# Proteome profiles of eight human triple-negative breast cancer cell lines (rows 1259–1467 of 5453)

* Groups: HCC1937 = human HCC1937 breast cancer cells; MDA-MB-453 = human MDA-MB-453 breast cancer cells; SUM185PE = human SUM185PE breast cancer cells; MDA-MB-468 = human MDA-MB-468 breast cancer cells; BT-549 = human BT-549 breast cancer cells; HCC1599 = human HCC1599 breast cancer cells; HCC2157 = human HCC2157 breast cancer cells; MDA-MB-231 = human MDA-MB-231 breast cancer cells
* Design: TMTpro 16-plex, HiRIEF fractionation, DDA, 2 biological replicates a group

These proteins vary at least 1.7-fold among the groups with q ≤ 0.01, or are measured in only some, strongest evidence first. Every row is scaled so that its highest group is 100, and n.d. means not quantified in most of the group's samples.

Gene	Description	HCC1937	MDA-MB-453	SUM185PE	MDA-MB-468	BT-549	HCC1599	HCC2157	MDA-MB-231
DHRS7	Dehydrogenase/reductase SDR family member 7	34	56	63	27	27	36	100	43
SRGAP2	SLIT-ROBO Rho GTPase activating protein 2	48	100	38	56	62	41	32	55
ARL9	ADP ribosylation factor like GTPase 9	33	32	32	31	39	84	100	37
ELAPOR1	Endosome/lysosome-associated apoptosis and autophagy regulator 1	26	100	56	34	24	27	23	24
TAFAZZIN	Tafazzin	41	100	81	77	46	27	53	53
NAP1L5	Nucleosome assembly protein 1-like 5	33	100	33	93	26	88	56	54
CASZ1	Zinc finger protein castor homolog 1	32	100	60	52	29	46	39	25
ACP6	Lysophosphatidic acid phosphatase type 6	66	35	100	67	30	59	54	69
RBPMS	RNA-binding protein with multiple splicing	100	21	51	83	23	26	83	32
TPST1	Protein-tyrosine sulfotransferase 1	64	29	47	38	53	44	64	100
HIF1AN	Hypoxia-inducible factor 1-alpha inhibitor	33	69	100	46	50	34	36	57
MIA3	Transport and Golgi organization protein 1 homolog	54	100	90	40	37	43	31	42
RAB11FIP1	Rab11 family-interacting protein 1	81	51	66	100	33	55	44	61
AJUBA	LIM domain-containing protein ajuba	62	47	100	35	41	40	29	64
DPYSL2	dihydropyrimidinase like 2	33	32	41	31	100	41	54	45
GLIPR1	GLI pathogenesis related 1	40	32	34	27	100	36	29	71
ENDOV	endonuclease V	47	38	25	100	27	42	37	66
RBM26	RNA-binding protein 26	100	39	55	89	38	48	18	29
TOX2	TOX high mobility group box family member 2	85	24	73	41	49	49	25	100
ROGDI	Protein rogdi homolog	56	100	94	33	59	55	82	53
SH3GLB2	Endophilin-B2	48	31	100	32	27	27	27	32
ATP11C	ATPase phospholipid transporting 11C	30	33	34	20	100	29	41	42
PLCG2	1-phosphatidylinositol 4,5-bisphosphate phosphodiesterase gamma-2	50	24	23	100	25	40	51	38
ANXA6	Annexin A6	31	100	83	34	50	42	89	61
TNFRSF10A	TNF receptor superfamily member 10a	100	28	24	37	28	22	43	89
TAP1	Antigen peptide transporter 1	42	30	26	86	50	33	20	100
SH3KBP1	SH3 domain-containing kinase-binding protein 1	91	25	27	38	46	25	27	100
PTTG1IP	PTTG1 interacting protein	46	19	26	44	100	34	44	77
SPHK1	Sphingosine kinase 1	32	45	37	33	30	62	100	43
COMTD1	Catechol O-methyltransferase domain-containing protein 1	25	53	62	38	20	40	100	21
HYI	Putative hydroxypyruvate isomerase	36	45	27	33	29	24	22	100
ENSP00000490163.1	novel protein similar to mitogen-activated protein kinase kinase 2 MAP2K2	100	51	34	54	38	45	31	46
BACH1	Transcription regulator protein BACH1	41	47	100	47	39	43	31	78
TOB1	Protein Tob1	41	100	32	32	28	30	30	25
DMAC1	Distal membrane-arm assembly complex protein 1	44	37	32	48	66	56	100	31
SLITRK5	SLIT and NTRK-like protein 5	54	64	100	39	48	78	82	30
SCD5	Stearoyl-CoA desaturase 5	31	37	18	83	39	100	30	35
MSI1	RNA-binding protein Musashi homolog 1	53	32	100	34	34	80	42	33
CCDC71L	Coiled-coil domain-containing protein 71L	74	32	73	100	53	51	31	53
TTC39B	Tetratricopeptide repeat protein 39B	24	18	100	40	26	45	40	30
NEDD9	neural precursor cell expressed, developmentally down-regulated 9	58	36	35	100	29	75	65	71
PYROXD2	Pyridine nucleotide-disulfide oxidoreductase domain-containing protein 2	42	45	39	36	33	39	100	81
BMPR1A	Bone morphogenetic protein receptor type-1A	35	33	48	41	100	43	46	51
PALD1	Paladin	36	30	28	40	78	53	100	30
DENND2D	DENN domain-containing protein 2D	56	100	58	39	27	27	23	58
EPHB3	Ephrin type-B receptor 3	38	51	44	31	29	100	74	30
PLBD2	Putative phospholipase B-like 2	37	40	100	31	28	43	52	47
GATA6	Transcription factor GATA-6	81	24	26	32	100	25	23	42
SMARCD3	SWI/SNF-related matrix-associated actin-dependent regulator of chromatin subfamily D member 3	41	51	48	29	83	67	100	51
DEPDC7	DEP domain-containing protein 7	44	29	28	100	63	77	57	30
ARL2BP	ADP-ribosylation factor-like protein 2-binding protein	100	45	62	42	45	31	24	36
MFAP3	Microfibril-associated glycoprotein 3	44	82	95	38	100	42	35	32
STK3	Serine/threonine-protein kinase 3	100	33	38	45	61	39	47	43
TTC9	Tetratricopeptide repeat protein 9A	39	70	100	45	24	52	22	27
GALNT10	Polypeptide N-acetylgalactosaminyltransferase 10	54	75	59	65	100	43	33	69
ZNF507	Zinc finger protein 507	40	39	35	40	37	100	32	43
UMAD1	UBAP1-MVB12-associated (UMA)-domain containing protein 1	66	68	100	55	56	29	23	53
PM20D2	Xaa-Arg dipeptidase	82	31	38	100	51	99	64	79
CYP4F3	Cytochrome P450 4F3	100	32	41	69	41	33	32	46
TFB2M	Dimethyladenosine transferase 2, mitochondrial	38	47	33	53	50	65	100	36
THBS1	Thrombospondin-1	32	45	32	36	93	75	82	100
PHLDB2	Pleckstrin homology-like domain family B member 2	75	38	34	53	62	27	24	100
OSBPL5	Oxysterol-binding protein-related protein 5	33	100	37	52	32	56	54	37
NEDD4L	E3 ubiquitin-protein ligase NEDD4-like	36	49	55	40	31	37	35	100
HES1	Transcription factor HES-1	79	22	64	45	30	100	32	30
LHPP	Phospholysine phosphohistidine inorganic pyrophosphate phosphatase	45	43	69	55	26	100	33	35
NTN1	Netrin-1	34	38	39	40	41	100	92	32
GCLM	Glutamate--cysteine ligase regulatory subunit	92	31	31	100	60	63	65	54
P3H4	Endoplasmic reticulum protein SC65	69	42	70	32	100	42	60	32
ERVK3-1	endogenous retrovirus group K3 member 1	100	24	38	56	54	24	16	55
CYP4F11	cytochrome P450 family 4 subfamily F member 11	100	18	29	51	21	17	20	37
TGFBI	Transforming growth factor-beta-induced protein ig-h3	83	24	23	36	76	100	43	79
RIPOR2	Rho family-interacting cell polarization regulator 2	38	26	29	100	30	30	39	31
TOX	Thymocyte selection-associated high mobility group box protein TOX	100	29	21	29	25	52	21	48
EID2	EP300-interacting inhibitor of differentiation 2	60	34	47	87	59	100	26	65
NAGK	N-acetyl-D-glucosamine kinase	39	38	100	41	35	41	60	32
AKAP12	A-kinase anchor protein 12	100	35	35	38	85	61	32	85
KANK2	KN motif and ankyrin repeat domain-containing protein 2	55	64	75	56	100	32	38	59
RASSF2	Ras association domain-containing protein 2	48	27	34	37	34	100	87	40
PPP1R18	Phostensin	48	35	32	50	100	27	29	92
HSDL2	Hydroxysteroid dehydrogenase-like protein 2	100	34	61	46	44	48	48	61
TMEM263	Transmembrane protein 263	30	46	100	26	51	26	49	79
AFAP1L2	Actin filament-associated protein 1-like 2	33	25	26	53	33	26	26	100
MIDEAS	mitotic deacetylase associated SANT domain protein	46	51	100	35	47	41	40	43
TRIM47	E3 ubiquitin-protein ligase TRIM47	72	33	40	82	54	88	100	61
NANS	N-acetylneuraminate-9-phosphate synthase	94	42	100	60	46	32	46	59
UAP1L1	UDP-N-acetylhexosamine pyrophosphorylase-like protein 1	32	100	97	32	48	80	63	51
OXCT1	Succinyl-CoA:3-ketoacid coenzyme A transferase 1, mitochondrial	82	71	36	63	64	80	100	42
LUC7L3	Luc7-like protein 3	100	59	40	19	15	43	42	15
TLR2	Toll-like receptor 2	100	28	33	24	29	45	56	94
PTP4A1	Protein tyrosine phosphatase type IVA 1	36	23	100	27	35	46	33	27
MGLL	Monoglyceride lipase	100	36	63	64	35	37	34	58
PXK	PX domain-containing protein kinase-like protein	30	38	41	33	51	41	33	100
POLR3C	DNA-directed RNA polymerase III subunit RPC3	33	42	37	48	45	70	100	45
PHLPP1	PH domain leucine-rich repeat-containing protein phosphatase 1	43	34	31	37	36	100	80	40
TRAPPC6A	Trafficking protein particle complex subunit 6A	45	29	31	100	33	72	51	27
PPM1H	Protein phosphatase 1H	45	60	100	35	60	62	79	34
CNNM3	Metal transporter CNNM3	49	53	100	53	31	61	51	39
BTG1	Protein BTG1	51	47	58	34	40	100	26	41
PARP4	Protein mono-ADP-ribosyltransferase PARP4	48	26	28	53	89	28	24	100
RAP1GAP2	Rap1 GTPase-activating protein 2	44	33	100	35	38	39	54	33
CLCN4	H(+)/Cl(-) exchange transporter 4	46	33	35	37	39	32	33	100
MCCC1	Methylcrotonoyl-CoA carboxylase subunit alpha, mitochondrial	43	54	43	28	33	42	100	38
COQ8A	Atypical kinase COQ8A, mitochondrial	34	59	33	36	36	77	100	36
ENG	Endoglin	64	27	45	50	39	54	100	38
CADM4	Cell adhesion molecule 4	89	37	99	100	75	38	30	33
FKBP5	Peptidyl-prolyl cis-trans isomerase FKBP5	58	73	71	58	33	61	100	59
ITPRIP	Inositol 1,4,5-trisphosphate receptor-interacting protein	37	30	100	42	58	30	34	57
PSMB8	Proteasome subunit beta type-8	64	36	50	92	50	46	35	100
GPCPD1	Glycerophosphocholine phosphodiesterase GPCPD1	21	29	100	29	26	29	27	41
DPP7	Dipeptidyl peptidase 2	39	100	83	38	32	48	59	39
RUFY2	RUN and FYVE domain-containing protein 2	34	34	100	34	40	41	29	71
DTD1	D-aminoacyl-tRNA deacylase 1	49	30	61	85	58	53	46	100
SEMA3C	Semaphorin-3C	44	48	83	35	100	34	31	54
RIN1	Ras and Rab interactor 1	45	43	27	44	40	31	100	58
VSTM2L	V-set and transmembrane domain-containing protein 2-like protein	53	27	51	100	37	36	28	78
LARP6	La-related protein 6	94	28	67	42	61	40	38	100
ERO1B	ERO1-like protein beta	59	72	28	100	45	51	79	78
OCIAD2	OCIA domain-containing protein 2	58	37	67	59	26	100	45	92
PAF1	RNA polymerase II-associated factor 1 homolog	34	34	36	37	34	76	100	29
ARG2	Arginase-2, mitochondrial	60	70	36	100	37	40	77	39
CAT	Catalase	46	38	34	100	39	42	44	43
TSC22D1	TSC22 domain family protein 1	94	88	59	51	100	40	28	61
SLCO4A1	solute carrier organic anion transporter family member 4A1	57	42	26	41	93	43	100	32
SRCIN1	SRC kinase signaling inhibitor 1	69	100	91	63	34	74	63	33
RRAS	Ras-related protein R-Ras	67	37	81	37	100	33	31	81
MISP3	Uncharacterized protein MISP3	100	66	47	25	20	26	17	20
MARCKSL1	MARCKS-related protein	31	50	100	49	64	43	67	23
LRRC58	Leucine-rich repeat-containing protein 58	30	33	27	61	32	100	65	36
SGPL1	Sphingosine-1-phosphate lyase 1	21	34	100	31	38	28	89	33
CTBP1	C-terminal-binding protein 1	33	44	100	38	45	44	48	46
SAMD4B	sterile alpha motif domain containing 4B	56	42	36	52	39	100	36	43
ARRDC1	Arrestin domain-containing protein 1	39	100	71	55	28	47	60	38
SYT7	Synaptotagmin-7	43	33	77	54	35	48	100	35
HOXC11	Homeobox protein Hox-C11	34	100	36	46	44	61	40	27
P4HTM	Transmembrane prolyl 4-hydroxylase	58	43	100	33	31	36	28	46
CLDN1	Claudin-1	73	29	31	40	100	94	28	35
EML1	EMAP like 1	41	23	54	23	100	31	48	38
SAMD4A	Protein Smaug homolog 1	43	30	51	47	100	33	30	84
TPD52L1	Tumor protein D53	79	34	90	100	29	43	43	28
EFHD2	EF-hand domain-containing protein D2	100	33	35	42	52	25	36	72
PLEKHA4	Pleckstrin homology domain-containing family A member 4	100	29	27	52	46	27	27	36
CDKN2A	cyclin dependent kinase inhibitor 2A	63	36	32	40	100	59	63	26
TBX1	T-box transcription factor TBX1	37	64	85	44	41	83	100	52
FES	Tyrosine-protein kinase Fes/Fps	36	32	36	40	43	100	82	35
NDUFAF6	NADH dehydrogenase (ubiquinone) complex I, assembly factor 6	41	34	42	30	40	45	100	33
RALB	Ras-related protein Ral-B	77	49	100	54	40	34	37	50
ACTN4	Alpha-actinin-4	54	35	36	52	55	100	34	85
NR3C1	nuclear receptor subfamily 3 group C member 1	45	62	31	43	100	32	29	70
RP2	Protein XRP2	47	45	67	69	100	47	26	94
APCDD1L	Protein APCDD1-like	37	31	28	33	29	31	100	89
BICDL2	BICD family-like cargo adapter 2	100	29	59	47	21	32	28	24
SCD	Stearoyl-CoA desaturase	37	39	30	27	100	39	46	22
TCF7L2	transcription factor 7 like 2	44	45	55	26	19	80	100	23
GORASP1	Golgi reassembly-stacking protein 1	36	52	100	42	40	41	61	47
VDR	Vitamin D3 receptor	40	100	57	48	35	34	43	37
SYDE2	Rho GTPase-activating protein SYDE2	55	28	38	100	34	52	51	45
CELF2	CUGBP Elav-like family member 2	48	32	71	43	39	100	40	98
SP6	Transcription factor Sp6	100	56	75	59	27	40	41	26
NUMBL	NUMB like endocytic adaptor protein	54	28	25	57	100	48	53	40
ISOC1	Isochorismatase domain-containing protein 1	36	100	67	41	34	49	74	36
SYNE3	Nesprin-3	79	38	57	51	100	32	42	92
NNT	NAD(P) transhydrogenase, mitochondrial	39	25	25	40	57	41	100	76
PRR15L	Proline-rich protein 15-like protein	61	73	76	44	23	100	33	41
PAM	peptidylglycine alpha-amidating monooxygenase	39	32	57	40	100	48	49	62
PCDHA4	protocadherin alpha 4	39	67	100	27	27	42	42	30
ITGB6	integrin subunit beta 6	76	32	55	65	34	40	100	34
PCTP	Phosphatidylcholine transfer protein	68	27	46	49	26	100	75	51
EPB41L4A	Band 4.1-like protein 4A	39	80	100	36	35	32	36	34
TCF12	Transcription factor 12	64	77	82	34	78	100	35	71
RFLNA	Refilin-A	42	32	31	44	100	60	35	45
GNAQ	Guanine nucleotide-binding protein G(q) subunit alpha	100	33	54	90	86	74	67	85
ATRAID	All-trans retinoic acid-induced differentiation factor	36	29	34	31	41	100	34	34
DNAJB12	DnaJ homolog subfamily B member 12	34	35	40	37	47	31	100	33
AKAP11	A-kinase anchor protein 11	64	63	38	52	100	40	28	59
SERPINF1	Pigment epithelium-derived factor	28	28	28	29	37	40	100	31
DIAPH2	Protein diaphanous homolog 2	63	34	53	84	89	100	64	78
UBA5	Ubiquitin-like modifier-activating enzyme 5	82	87	34	100	57	99	62	72
MTUS1	Microtubule-associated tumor suppressor 1	78	32	63	100	31	47	38	49
NEDD4	E3 ubiquitin-protein ligase NEDD4	46	86	100	52	94	30	31	72
SCHIP1	Schwannomin-interacting protein 1	100	27	51	33	52	45	24	55
C4orf33	UPF0462 protein C4orf33	58	97	100	43	66	63	31	60
ARHGAP18	Rho GTPase-activating protein 18	67	35	39	33	78	46	34	100
PNKD	PNKD metallo-beta-lactamase domain containing	28	37	100	65	35	40	26	41
ARSB	Arylsulfatase B	33	40	100	36	41	37	36	42
F11R	Junctional adhesion molecule A	100	67	69	62	25	80	73	32
SH3BP2	SH3 domain binding protein 2	44	42	100	45	38	73	32	70
CAV2	Caveolin-2	95	38	37	72	87	36	37	100
PLOD3	Multifunctional procollagen lysine hydroxylase and glycosyltransferase LH3	54	36	44	38	100	32	79	55
SUCO	SUN domain-containing ossification factor	39	41	100	34	35	39	74	39
HABP4	Intracellular hyaluronan-binding protein 4	84	23	47	46	100	27	29	57
WWC2	Protein WWC2	46	39	57	31	69	49	46	100
UBE2E2	Ubiquitin-conjugating enzyme E2 E2	56	33	55	17	100	81	32	44
DAPK2	Death-associated protein kinase 2	48	43	55	47	35	54	100	38
PDLIM2	PDZ and LIM domain protein 2	100	31	44	65	47	35	44	47
GPRIN1	G protein-regulated inducer of neurite outgrowth 1	56	35	38	74	100	28	32	26
MARVELD2	MARVEL domain containing 2	47	48	100	40	34	36	34	36
TGFB1I1	Transforming growth factor beta-1-induced transcript 1 protein	56	32	38	30	90	32	33	100
MARCHF7	membrane associated ring-CH-type finger 7	100	62	28	61	56	44	38	56
PTGFRN	Prostaglandin F2 receptor negative regulator	100	49	67	88	30	43	77	34
UBA7	Ubiquitin-like modifier-activating enzyme 7	71	33	100	80	36	40	31	100
B4GALT5	Beta-1,4-galactosyltransferase 5	65	25	61	44	37	53	100	57
HMMR	Hyaluronan mediated motility receptor	100	19	20	30	26	31	16	21
SHLD1	Shieldin complex subunit 1	68	44	95	100	70	36	20	42
NECTIN4	Nectin-4	48	50	100	62	28	92	48	34
CFL2	Cofilin-2	80	28	69	35	100	41	59	89
PRPSAP1	Phosphoribosyl pyrophosphate synthase-associated protein 1	43	51	35	53	37	85	100	50
PAG1	Phosphoprotein associated with glycosphingolipid-enriched microdomains 1	40	39	100	30	81	35	32	62
DYRK1B	Dual specificity tyrosine-phosphorylation-regulated kinase 1B	47	49	73	40	39	100	31	39